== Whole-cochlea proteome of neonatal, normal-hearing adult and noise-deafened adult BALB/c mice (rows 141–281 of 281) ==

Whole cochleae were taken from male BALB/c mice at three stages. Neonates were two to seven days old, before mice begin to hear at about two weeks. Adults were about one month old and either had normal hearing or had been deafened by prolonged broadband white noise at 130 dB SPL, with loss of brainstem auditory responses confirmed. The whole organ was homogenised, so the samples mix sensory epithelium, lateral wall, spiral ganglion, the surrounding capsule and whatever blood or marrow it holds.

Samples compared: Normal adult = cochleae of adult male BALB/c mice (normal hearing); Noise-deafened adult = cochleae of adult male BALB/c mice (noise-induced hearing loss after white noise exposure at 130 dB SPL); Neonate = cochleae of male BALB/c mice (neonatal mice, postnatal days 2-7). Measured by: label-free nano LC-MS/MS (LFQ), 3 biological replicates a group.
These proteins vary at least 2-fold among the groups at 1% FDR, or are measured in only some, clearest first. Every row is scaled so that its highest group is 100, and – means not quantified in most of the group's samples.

symbol	protein	Normal adult	Noise-deafened adult	Neonate
Htra1	Serine protease HTRA1	32	34	100
Tmsb10	Thymosin beta-10	34	32	100
Rps7	Small ribosomal subunit protein eS7	29	34	100
Kctd12	BTB/POZ domain-containing protein KCTD12	35	30	100
H4c1	Histone H4	23	26	100
Rplp0	Large ribosomal subunit protein uL10	28	34	100
Ncl	Nucleolin	32	34	100
Rplp2	Large ribosomal subunit protein P2	31	33	100
Gaa	Lysosomal alpha-glucosidase	23	28	100
F2	Prothrombin	85	100	28
H1-3	Histone H1.3	26	22	100
Acp5	Tartrate-resistant acid phosphatase type 5	22	42	100
Col11a1	Collagen alpha-1(XI) chain	26	30	100
Rpl7a	Large ribosomal subunit protein eL8	22	25	100
Spr	Sepiapterin reductase	100	96	35
Tjp1	Tight junction protein 1	37	27	100
Snca	Alpha-synuclein	90	100	27
Mdh1	Malate dehydrogenase, cytoplasmic	100	95	40
Tkt	Transketolase	100	99	39
Sorbs1	Sorbin and SH3 domain-containing protein 1	100	85	29
Rpl13	Large ribosomal subunit protein eL13	–	15	100
Calu	Calumenin	38	34	100
Banf1	Barrier-to-autointegration factor	31	30	100
Tubb2b	Tubulin beta-2B chain	33	33	100
Pdcd5	Programmed cell death protein 5	30	47	100
Dbi	Acyl-CoA-binding protein	100	94	38
U2af1/U2af1l4	Splicing factor U2AF 35 kDa subunit	–	30	100
Aco2	Aconitate hydratase, mitochondrial	100	68	29
Gatd3	Glutamine amidotransferase-like class 1 domain-containing protein 3, mitochondrial	100	64	30
Gc	Vitamin D-binding protein	89	100	34
Fabp5	Fatty acid-binding protein 5	34	31	100
Pdia6	Protein disulfide-isomerase A6	34	37	100
Aldh2	Aldehyde dehydrogenase, mitochondrial	100	98	40
Clec3b	Tetranectin	83	100	29
Nap1l1	Nucleosome assembly protein 1-like 1	30	38	100
Matr3	Matrin-3	40	31	100
Syncrip	Heterogeneous nuclear ribonucleoprotein Q	35	33	100
Cs	Citrate synthase, mitochondrial	95	100	31
Mmp2	72 kDa type IV collagenase	29	29	100
Calr	Calreticulin	32	39	100
Aldh7a1	Alpha-aminoadipic semialdehyde dehydrogenase	100	81	33
Serpinh1	Serpin H1	36	39	100
Pnp	Purine nucleoside phosphorylase	100	84	37
Clns1a	Methylosome subunit pICln	31	–	100
Rpl3	Large ribosomal subunit protein uL3	33	28	100
Pls3	Plastin-3	83	100	32
Ppa1	Inorganic pyrophosphatase	39	46	100
Serbp1	SERPINE1 mRNA-binding protein 1	33	31	100
P4hb	Protein disulfide-isomerase	38	39	100
Isyna1	Inositol-3-phosphate synthase 1	100	85	34
Dnm1l	Dynamin-1-like protein	100	77	38
Snx6	Sorting nexin-6	36	43	100
Sfpq	Splicing factor, proline- and glutamine-rich	42	40	100
Idi1	Isopentenyl-diphosphate Delta-isomerase 1	34	30	100
Tpm3	Tropomyosin alpha-3 chain	60	100	36
Nedd4	E3 ubiquitin-protein ligase NEDD4	33	40	100
Col2a1	Collagen alpha-1(II) chain	32	41	100
Eci1	Enoyl-CoA delta isomerase 1, mitochondrial	100	78	37
Thbs1	Thrombospondin-1	100	75	32
Lamc1	Laminin subunit gamma-1	31	33	100
Hspa5	Endoplasmic reticulum chaperone BiP	42	45	100
Serpina1b/Serpina1e	Alpha-1-antitrypsin 1-2	67	100	41
Dhfr	Dihydrofolate reductase	32	34	100
Ckmt1	Creatine kinase U-type, mitochondrial	96	100	33
Ogdh	2-oxoglutarate dehydrogenase complex component E1	100	73	37
Lrpap1	Alpha-2-macroglobulin receptor-associated protein	38	43	100
Hdlbp	Vigilin	39	40	100
Ilk	Scaffold protein ILK	100	74	36
Atp5if1	ATPase inhibitor, mitochondrial	43	100	–
Galm	Galactose mutarotase	78	100	35
Cnpy2	Protein canopy homolog 2	37	43	100
Cndp2	Cytosolic non-specific dipeptidase	93	100	43
Sparcl1	SPARC-like protein 1	100	96	41
Apoe	Apolipoprotein E	70	100	34
Fscn1	Fascin	36	40	100
Trim28	Transcription intermediary factor 1-beta	50	45	100
Eif4b	Eukaryotic translation initiation factor 4B	37	39	100
Aldoa	Fructose-bisphosphate aldolase A	100	95	45
Npc2	NPC intracellular cholesterol transporter 2	36	35	100
Aldh6a1	Methylmalonate-semialdehyde/malonate-semialdehyde dehydrogenase [acylating], mitochondrial	100	86	40
Rps27a/Uba52/Ubb/…	Ubiquitin-ribosomal protein eS31 fusion protein	42	40	100
Fubp1	Far upstream element-binding protein 1	40	49	100
Hdhd2	Haloacid dehalogenase-like hydrolase domain-containing protein 2	99	100	38
Wdr1	WD repeat-containing protein 1	100	88	44
Samhd1	Deoxynucleoside triphosphate triphosphohydrolase SAMHD1	100	80	38
Pgp	Glycerol-3-phosphate phosphatase	100	81	42
Gapdh	Glyceraldehyde-3-phosphate dehydrogenase	100	87	44
Anxa1	Annexin A1	100	82	37
Epyc	Epiphycan	76	100	42
Prdx4	Peroxiredoxin-4	48	43	100
Nsf	Vesicle-fusing ATPase	100	84	41
Taldo1	Transaldolase	89	100	42
Rcn2	Reticulocalbin-2	41	42	100
Gsr	Glutathione reductase, mitochondrial	97	100	42
Rnpep	Aminopeptidase B	100	84	38
Puf60	Poly(U)-binding-splicing factor PUF60	43	39	100
Map4	Microtubule-associated protein 4	47	46	100
Ptbp1	Polypyrimidine tract-binding protein 1	45	48	100
Rps2	Small ribosomal subunit protein uS5	43	50	100
Nsfl1c	NSFL1 cofactor p47	48	41	100
Hsp90b1	Endoplasmin	53	46	100
Hnrnph1	Heterogeneous nuclear ribonucleoprotein H	48	41	100
Rps20	Small ribosomal subunit protein uS10	47	41	100
Hdgf	Hepatoma-derived growth factor	41	41	100
Cbx3	Chromobox protein homolog 3	44	44	100
Hnrnpu	Heterogeneous nuclear ribonucleoprotein U	43	51	100
C3	Complement C3	98	100	44
Uap1l1	UDP-N-acetylhexosamine pyrophosphorylase-like protein 1	100	98	48
Gstp1/Gstp2	Glutathione S-transferase P 1	100	88	44
Alb	Albumin	83	100	46
Pgam1	Phosphoglycerate mutase 1	100	90	49
Grcc10	Protein C10	47	46	100
Coro7	Coronin-7	100	90	47
Hnrnpa0	Heterogeneous nuclear ribonucleoprotein A0	55	50	100
Ca1	Carbonic anhydrase 1	55	100	–
Lcn2	Neutrophil gelatinase-associated lipocalin	72	100	–
Pglyrp1	Peptidoglycan recognition protein 1	100	76	–
Inmt	Indolethylamine N-methyltransferase	100	80	–
Elane	Neutrophil elastase	83	100	–
Chil3	Chitinase-like protein 3	87	100	–
Ltf	Lactotransferrin	100	86	–
Mug1	Murinoglobulin-1	90	100	–
Camp	Cathelicidin antimicrobial peptide	100	90	–
Prtn3	Myeloblastin	95	100	–
Ceacam16	Cell adhesion molecule CEACAM16	100	99	–
Cdkn1c	Cyclin-dependent kinase inhibitor 1C	–	–	100
Rpl27a	Large ribosomal subunit protein uL15	–	–	100
Ctsk	Cathepsin K	–	–	100
Rpl35	Large ribosomal subunit protein uL29	–	–	100
Rpl19	Large ribosomal subunit protein eL19	–	–	100
Comp	Cartilage oligomeric matrix protein	–	–	100
Rps25	Small ribosomal subunit protein eS25	–	–	100
Rpl31	Large ribosomal subunit protein eL31	–	–	100
Rpl8	Large ribosomal subunit protein uL2	–	–	100
Afp	Alpha-fetoprotein	–	–	100
P3h1	Prolyl 3-hydroxylase 1	–	–	100
Tra2b	Transformer-2 protein homolog beta	–	–	100
Matn3	Matrilin-3	–	–	100
Oc90	Otoconin-90	–	–	100
Mmp13	Collagenase 3	–	–	100
Fau	Small ribosomal subunit protein eS30	–	–	100